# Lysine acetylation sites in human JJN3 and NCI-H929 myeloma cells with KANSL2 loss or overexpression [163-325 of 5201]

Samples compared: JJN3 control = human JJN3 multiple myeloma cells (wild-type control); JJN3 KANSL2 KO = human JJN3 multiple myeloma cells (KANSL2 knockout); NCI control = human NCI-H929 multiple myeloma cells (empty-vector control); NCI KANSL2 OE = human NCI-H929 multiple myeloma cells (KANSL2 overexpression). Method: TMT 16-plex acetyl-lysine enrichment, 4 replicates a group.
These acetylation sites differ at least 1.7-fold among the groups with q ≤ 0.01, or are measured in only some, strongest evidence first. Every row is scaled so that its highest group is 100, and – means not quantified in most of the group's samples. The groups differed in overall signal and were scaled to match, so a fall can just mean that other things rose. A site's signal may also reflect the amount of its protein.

| gene | site | protein id | protein | JJN3 control | JJN3 KANSL2 KO | NCI control | NCI KANSL2 OE |
| --- | --- | --- | --- | --- | --- | --- | --- |
| CARMIL1 | K1184 | Q5VZK9 | F-actin-uncapping protein LRRC16A | 100 | 85 | 21 | 17 |
| BCAP31 | K176 | P51572 | B-cell receptor-associated protein 31 | 23 | 18 | 100 | 92 |
| MED27 | K145 | Q6P2C8 | Mediator of RNA polymerase II transcription subunit 27 | 100 | 89 | 19 | 21 |
| PUM1 | K150 | Q14671 | Pumilio homolog 1 | 62 | 100 | 17 | 19 |
| AMACR | K58 | Q9UHK6 | Alpha-methylacyl-CoA racemase | 16 | 17 | 100 | 80 |
| TMSB4X | K26 | P62328 | Thymosin beta-4 | 79 | 100 | 22 | 19 |
| CDKN1C | K286 | P49918 | Cyclin-dependent kinase inhibitor 1C | 96 | 100 | 12 | 11 |
| LCP1 | K434 | P13796 | Plastin-2 | 67 | 100 | 8 | 7 |
| ASNS | K385 | P08243 | Asparagine synthetase [glutamine-hydrolyzing] | 18 | 20 | 98 | 100 |
| S100A4 | K31 | P26447 | Protein S100-A4 | 19 | 13 | 100 | 70 |
| AHNAK | K537 | Q09666 | Neuroblast differentiation-associated protein AHNAK | 74 | 100 | 17 | 18 |
| AHNAK | K3036 | Q09666 | Neuroblast differentiation-associated protein AHNAK | 75 | 100 | 18 | 20 |
| SEC11L3 | K116 | B4DI03 | Signal peptidase complex catalytic subunit SEC11 | 14 | 12 | 100 | 81 |
| JADE2 | K38 | Q9NQC1 | Protein Jade-2 | 95 | 100 | 19 | 23 |
| FASN | K2449 | P49327 | Fatty acid synthase | 100 | 96 | 18 | 18 |
| TRABD | K93 | Q9H4I3 | TraB domain-containing protein | 18 | 17 | 92 | 100 |
| FHL1 | K86 | Q13642 | Four and a half LIM domains protein 1 | 30 | 19 | 100 | 90 |
| S100A6 | K26 | P06703 | Protein S100 | 10 | 10 | 100 | 72 |
| SLC25A4 | K96 | P12235 | ADP/ATP translocase 1 | 16 | 17 | 75 | 100 |
| KIAA1143 | K137 | Q96AT1 | Uncharacterized protein KIAA1143 | 88 | 100 | 18 | 17 |
| LGALS1 | K64 | P09382 | Galectin-1 | 14 | 16 | 100 | 84 |
| FASN | K41 | P49327 | Fatty acid synthase | 100 | 100 | 20 | 22 |
| PYGO1 | K321 | Q9Y3Y4 | Pygopus homolog 1 | 13 | 25 | 100 | 92 |
| DAP | K20 | P51397 | Death-associated protein 1 | 52 | 100 | 14 | 17 |
| IGF2BP3 | K450 | O00425 | Insulin-like growth factor 2 mRNA-binding protein 3 | 18 | 14 | 100 | 95 |
| UAP1 | K391 | Q16222 | UDP-N-acetylhexosamine pyrophosphorylase | 15 | 13 | 100 | 94 |
| SERBP1 | K122 | Q8NC51 | SERPINE1 mRNA-binding protein 1 | 100 | 79 | 17 | 19 |
| LSP1 | K316 | P33241 | Lymphocyte-specific protein 1 | 62 | 100 | 20 | 17 |
| FASN | K786 | P49327 | Fatty acid synthase | 92 | 100 | 20 | 18 |
| EEF1A2 | K318 | Q05639 | Elongation factor 1-alpha 2 | 17 | 13 | 66 | 100 |
| NFIA | K276 | Q12857 | Nuclear factor 1 | 11 | 16 | 99 | 100 |
| ABCA1 | K1006 | O95477 | ATP-binding cassette sub-family A member 1 | 100 | 77 | 17 | 22 |
| ACADM | K301 | P11310 | Medium-chain specific acyl-CoA dehydrogenase, mitochondrial | 21 | 19 | 100 | 89 |
| GLDC | K687 | P23378 | Glycine dehydrogenase (decarboxylating), mitochondrial | 19 | 19 | 94 | 100 |
| TMSB4X | K12 | P62328 | Thymosin beta-4 | 90 | 100 | 24 | 19 |
| AK4 | K186 | P27144 | Adenylate kinase 4, mitochondrial | 100 | 89 | 20 | 17 |
| ATP5PO | K98 | P48047 | ATP synthase peripheral stalk subunit OSCP, mitochondrial | 21 | 17 | 96 | 100 |
| USP36 | K230 | Q9P275 | Ubiquitin carboxyl-terminal hydrolase | 87 | 100 | 21 | 25 |
| CHD3 | K302 | Q12873 | Chromodomain-helicase-DNA-binding protein 3 | 100 | 77 | 21 | 18 |
| FDPS | K363 | P14324 | Farnesyl pyrophosphate synthase | 17 | 17 | 100 | 93 |
| H2BC3 | K21 | P33778 | Histone H2B type 1-B | 5 | 8 | 92 | 100 |
| ARHGDIB | K40 | P52566 | Rho GDP-dissociation inhibitor 2 | 100 | 97 | 11 | 9 |
| CYRIB | K74 | Q9NUQ9 | CYFIP-related Rac1 interactor B | 88 | 100 | 21 | 20 |
| PINX1 | K149 | Q96BK5 | PIN2/TERF1-interacting telomerase inhibitor 1 | 100 | 90 | 20 | 23 |
| VPS4B | K53 | O75351 | Vacuolar protein sorting-associated protein 4B | 79 | 100 | 14 | 19 |
| LASP1 | K205 | Q14847 | LIM and SH3 domain protein 1 | 60 | 100 | 17 | 19 |
| MAP1B | K2283 | P46821 | Microtubule-associated protein 1B | 10 | 10 | 100 | 100 |
| ATF6 | K201 | P18850 | Cyclic AMP-dependent transcription factor ATF-6 alpha | 87 | 100 | 22 | 22 |
| STARD9 | K570 | Q9P2P6 | StAR-related lipid transfer protein 9 | 100 | 80 | 19 | 23 |
| NOLC1 | K251 | Q14978 | Nucleolar and coiled-body phosphoprotein 1 | 84 | 100 | 18 | 17 |
| ATP2A2/ATP2A3 | K204 | P16615 | Sarcoplasmic/endoplasmic reticulum calcium ATPase 2 | 13 | 11 | 100 | 90 |
| PARVB | K24 | Q9HBI1 | Beta-parvin | 100 | 95 | 19 | 20 |
| PRRC2A | K502 | P48634 | Protein PRRC2A | 67 | 100 | 21 | 22 |
| NASP | K44 | P49321 | Nuclear autoantigenic sperm protein | 94 | 100 | 19 | 20 |
| APOL2 | K66 | Q9BQE5 | Apolipoprotein L2 | 100 | 88 | 17 | 16 |
| ADA | K147 | P00813 | Adenosine deaminase | 13 | 13 | 100 | 84 |
| KIAA1143 | K117 | Q96AT1 | Uncharacterized protein KIAA1143 | 83 | 100 | 16 | 21 |
| AHNAK | K5443 | Q09666 | Neuroblast differentiation-associated protein AHNAK | 100 | 96 | 22 | 21 |
| AMPD1 | K23 | P23109 | AMP deaminase 1 | 22 | 19 | 88 | 100 |
| NARS1 | K76 | O43776 | Asparagine--tRNA ligase, cytoplasmic | 14 | 12 | 100 | 92 |
| LAP3 | K66 | P28838 | Cytosol aminopeptidase | 26 | 21 | 100 | 94 |
| ADAR | K637 | P55265 | Double-stranded RNA-specific adenosine deaminase | 23 | 17 | 100 | 93 |
| PACSIN1 | K189 | Q9BY11 | Protein kinase C and casein kinase substrate in neurons protein 1 | 13 | 15 | 100 | 85 |
| ACAT2 | K180 | Q9BWD1 | Acetyl-CoA acetyltransferase, cytosolic | 99 | 100 | 17 | 19 |
| ALDOC | K42 | P09972 | Fructose-bisphosphate aldolase C | 77 | 100 | 21 | 21 |
| JADE2 | K637 | Q9NQC1 | Protein Jade-2 | 77 | 100 | 17 | 22 |
| FLNA | K700 | P21333 | Filamin-A | 82 | 100 | 24 | 21 |
| NSD2 | K998 | O96028 | Histone-lysine N-methyltransferase NSD2 | 13 | 16 | 93 | 100 |
| PDIA4 | K616 | P13667 | Protein disulfide-isomerase A4 | 18 | 15 | 100 | 91 |
| WARS1 | K114 | P23381 | Tryptophan--tRNA ligase, cytoplasmic | 22 | 19 | 100 | 85 |
| ZMYM2 | K1275 | Q9UBW7 | Zinc finger MYM-type protein 2 | 100 | 89 | 23 | 17 |
| MAP4 | K368 | P27816 | Microtubule-associated protein 4 | 100 | 67 | 21 | 24 |
| ACAT2 | K194 | Q9BWD1 | Acetyl-CoA acetyltransferase, cytosolic | 83 | 100 | 20 | 21 |
| TOP2A | K1433 | P11388 | DNA topoisomerase 2-alpha | 100 | 81 | 15 | 16 |
| RPS27A/UBA52 | K27 | P62979 | Ubiquitin-ribosomal protein eS31 fusion protein | 11 | 8 | 99 | 100 |
| CSRP2BP | K291 | A0A7I2V3N1 | Cysteine-rich protein 2-binding protein | 66 | 100 | 20 | 22 |
| CPPED1 | K109 | Q9BRF8 | Serine/threonine-protein phosphatase CPPED1 | 8 | 8 | 100 | 77 |
| PINX1 | K133 | Q96BK5 | PIN2/TERF1-interacting telomerase inhibitor 1 | 94 | 100 | 18 | 23 |
| VIM | K168 | P08670 | Vimentin | 17 | 21 | 100 | 84 |
| FERMT3 | K419 | Q86UX7 | Fermitin family homolog 3 | 37 | 18 | 100 | 94 |
| AK4 | K179 | P27144 | Adenylate kinase 4, mitochondrial | 100 | 77 | 23 | 18 |
| RPL5 | K283 | P46777 | Large ribosomal subunit protein uL18 | 60 | 100 | 18 | 8 |
| PGK1 | K323 | P00558 | Phosphoglycerate kinase 1 | 22 | 21 | 100 | 86 |
| REXO4 | K5 | Q9GZR2 | RNA exonuclease 4 | 82 | 100 | 18 | 24 |
| PAK2 | K62 | Q13177 | Serine/threonine-protein kinase PAK 2 | 65 | 100 | 22 | 23 |
| JADE3 | K32 | Q92613 | Protein Jade-3 | 92 | 100 | 19 | 20 |
| ALDOA/ALDOC | K147 | P04075 | Fructose-bisphosphate aldolase A | 96 | 100 | 29 | 23 |
| CERS2 | K131 | Q96G23 | Ceramide synthase 2 | 17 | 18 | 93 | 100 |
| MX1 | K113 | P20591 | Interferon-induced GTP-binding protein Mx1 | 15 | 18 | 99 | 100 |
| TXNDC5 | K390 | Q8NBS9 | Thioredoxin domain-containing protein 5 | 12 | 11 | 100 | 97 |
| AMMECR1 | K9 | Q9Y4X0 | AMME syndrome candidate gene 1 protein | 77 | 100 | 20 | 20 |
| FASN | K1704 | P49327 | Fatty acid synthase | 98 | 100 | 21 | 23 |
| MAP4 | K870 | P27816 | Microtubule-associated protein 4 | 100 | 80 | 21 | 18 |
| PSME3IP1 | K144 | Q9GZU8 | PSME3-interacting protein | 100 | 94 | 15 | 19 |
| PACSIN1 | K165 | Q9BY11 | Protein kinase C and casein kinase substrate in neurons protein 1 | 23 | 24 | 100 | 86 |
| NES | K708 | P48681 | Nestin | 22 | 17 | 100 | 99 |
| HSPA9 | K121 | P38646 | Stress-70 protein, mitochondrial | 37 | 13 | 100 | 94 |
| FAM107B | K50 | Q9H098 | Protein FAM107B | 50 | 100 | 12 | 15 |
| KIF13B | K648 | Q9NQT8 | Kinesin-like protein KIF13B | 20 | 14 | 100 | 94 |
| GFPT1 | K647 | Q06210 | Glutamine--fructose-6-phosphate aminotransferase [isomerizing] 1 | 21 | 21 | 100 | 95 |
| AKR1B1 | K240 | P15121 | Aldo-keto reductase family 1 member B1 | 22 | 20 | 100 | 86 |
| HCLS1 | K41 | P14317 | Hematopoietic lineage cell-specific protein | 100 | 63 | 19 | 21 |
| NSD2 | K553 | O96028 | Histone-lysine N-methyltransferase NSD2 | 12 | – | 100 | 90 |
| CT45A3 | K140 | Q8NHU0 | Cancer/testis antigen family 45 member A3 | 19 | 17 | 95 | 100 |
| PRKD2 | K299 | Q9BZL6 | Serine/threonine-protein kinase D2 | 21 | 19 | 100 | 95 |
| TERF2 | K452 | Q15554 | Telomeric repeat-binding factor 2 | 94 | 100 | 17 | 18 |
| ME2 | K352 | P23368 | NAD-dependent malic enzyme, mitochondrial | 20 | 22 | 92 | 100 |
| NSD2 | K1347 | O96028 | Histone-lysine N-methyltransferase NSD2 | 19 | 21 | 98 | 100 |
| CREBZF | K208 | Q9NS37 | CREB/ATF bZIP transcription factor | 100 | 62 | 9 | 18 |
| ID1 | K23 | P41134 | DNA-binding protein inhibitor ID-1 | 64 | 100 | 18 | 34 |
| VDAC2 | K72 | P45880 | Non-selective voltage-gated ion channel VDAC2 | 23 | 26 | 91 | 100 |
| ZNF609 | K157 | O15014 | Zinc finger protein 609 | 100 | 95 | 20 | 24 |
| MAP2 | K1697 | P11137 | Microtubule-associated protein 2 | 100 | 72 | 18 | 18 |
| CHMP2B | K114 | Q9UQN3 | Charged multivesicular body protein 2b | 100 | 60 | 22 | 21 |
| THRAP3 | K252 | Q9Y2W1 | Thyroid hormone receptor-associated protein 3 | 58 | 100 | 22 | 23 |
| HDLBP | K860 | Q00341 | Vigilin | 14 | 15 | 100 | 96 |
| TRIM33 | K769 | Q9UPN9 | E3 ubiquitin-protein ligase TRIM33 | 58 | 100 | 24 | 23 |
| MAP4 | K1038 | P27816 | Microtubule-associated protein 4 | 100 | 55 | 22 | 17 |
| ZZZ3 | K117 | Q8IYH5 | ZZ-type zinc finger-containing protein 3 | 100 | 94 | 20 | 22 |
| SYNRG | K744 | Q9UMZ2 | Synergin gamma | 66 | 100 | 19 | 22 |
| ZNHIT3 | K51 | Q15649 | Zinc finger HIT domain-containing protein 3 | 100 | 81 | 22 | 24 |
| RELN | K1490 | P78509 | Reelin | 96 | 100 | 17 | 21 |
| SCP2 | K132 | P22307 | Sterol carrier protein 2 | 29 | 21 | 92 | 100 |
| HCCS | K48 | P53701 | Holocytochrome c-type synthase | 15 | 14 | 91 | 100 |
| MYH9 | K1048 | P35579 | Myosin-9 | 75 | 100 | 22 | 11 |
| EIF2S1 | K190 | P05198 | Eukaryotic translation initiation factor 2 subunit 1 | 19 | 14 | 100 | 96 |
| GNG5 | K11 | P63218 | Guanine nucleotide-binding protein G(I)/G(S)/G(O) subunit gamma-5 | 75 | 100 | 20 | 25 |
| TRIM72 | K317 | Q6ZMU5 | Tripartite motif-containing protein 72 | 72 | 100 | 16 | 21 |
| C8orf33 | K69 | Q9H7E9 | UPF0488 protein C8orf33 | 100 | 73 | 23 | 25 |
| MAP4 | K986 | P27816 | Microtubule-associated protein 4 | 100 | 70 | 19 | 19 |
| CIAPIN1 | K241 | Q6FI81 | Anamorsin | 81 | 100 | 19 | 22 |
| HMGCS1 | K409 | Q01581 | Hydroxymethylglutaryl-CoA synthase, cytoplasmic | 100 | 87 | 17 | 14 |
| TCP1 | K199 | P17987 | T-complex protein 1 subunit alpha | 72 | 100 | 23 | 20 |
| OAT | K102 | P04181 | Ornithine aminotransferase, mitochondrial | 26 | 24 | 98 | 100 |
| SMARCC1 | K608 | Q92922 | SWI/SNF complex subunit SMARCC1 | 64 | 100 | 24 | 29 |
| XPO1 | K1049 | O14980 | Exportin-1 | 20 | 13 | 100 | 92 |
| VIM | K139 | P08670 | Vimentin | 22 | 26 | 100 | 82 |
| MAF | K283 | O75444 | Transcription factor Maf | 49 | 100 | 17 | 22 |
| RACK1 | K175 | P63244 | Small ribosomal subunit protein RACK1 | 13 | 12 | 100 | 54 |
| FASN | K2406 | P49327 | Fatty acid synthase | 89 | 100 | 22 | 20 |
| UAP1 | K278 | Q16222 | UDP-N-acetylhexosamine pyrophosphorylase | 12 | 16 | 100 | 93 |
| VDAC1 | K61 | P21796 | Non-selective voltage-gated ion channel VDAC1 | 23 | 21 | 88 | 100 |
| ATOX1 | K60 | O00244 | Copper transport protein ATOX1 | 60 | 100 | 20 | 19 |
| RSF1 | K1061 | Q96T23 | Remodeling and spacing factor 1 | 91 | 100 | 29 | 18 |
| SEPTIN9 | K62 | Q9UHD8 | Septin-9 | 100 | 81 | 27 | 24 |
| RPP25 | K184 | Q9BUL9 | Ribonuclease P protein subunit p25 | 22 | 22 | 100 | 98 |
| LACTB | K259 | P83111 | Serine beta-lactamase-like protein LACTB, mitochondrial | 14 | 17 | 81 | 100 |
| NES | K74 | P48681 | Nestin | 23 | 21 | 100 | 95 |
| VIM | K313 | P08670 | Vimentin | 16 | 17 | 100 | 85 |
| MDH1 | K312 | P40925 | Malate dehydrogenase, cytoplasmic | 25 | 26 | 100 | 91 |
| TMSB4X | K32 | P62328 | Thymosin beta-4 | 82 | 100 | 24 | 24 |
| MARCKS | K172 | P29966 | Myristoylated alanine-rich C-kinase substrate | 22 | 23 | 100 | 65 |
| ADAR | K1186 | P55265 | Double-stranded RNA-specific adenosine deaminase | 25 | 22 | 92 | 100 |
| EVI2B | K265 | P34910 | Protein EVI2B | 18 | 20 | 100 | 99 |
| NES | K608 | P48681 | Nestin | 20 | 19 | 100 | 86 |
| LRRC27 | K349 | Q9C0I9 | Leucine-rich repeat-containing protein 27 | 70 | 100 | 15 | 15 |
| TSR2 | K128 | Q969E8 | Pre-rRNA-processing protein TSR2 homolog | 100 | 61 | 22 | 24 |
| PGM3 | K453 | O95394 | Phosphoacetylglucosamine mutase | 28 | 26 | 100 | 99 |
| ZC3H18 | K880 | Q86VM9 | Zinc finger CCCH domain-containing protein 18 | 79 | 100 | 22 | 27 |
| ALDH1L2 | K581 | Q3SY69 | Mitochondrial 10-formyltetrahydrofolate dehydrogenase | 30 | 25 | 100 | 95 |
| UFC1 | K162 | Q9Y3C8 | Ubiquitin-fold modifier-conjugating enzyme 1 | 18 | 17 | 100 | 89 |
| RPL7A | K107 | P62424 | Large ribosomal subunit protein eL8 | 17 | 8 | 78 | 100 |
| DUS3L | K52 | Q96G46 | tRNA-dihydrouridine(47) synthase [NAD(P)(+)]-like | 20 | 17 | 100 | 97 |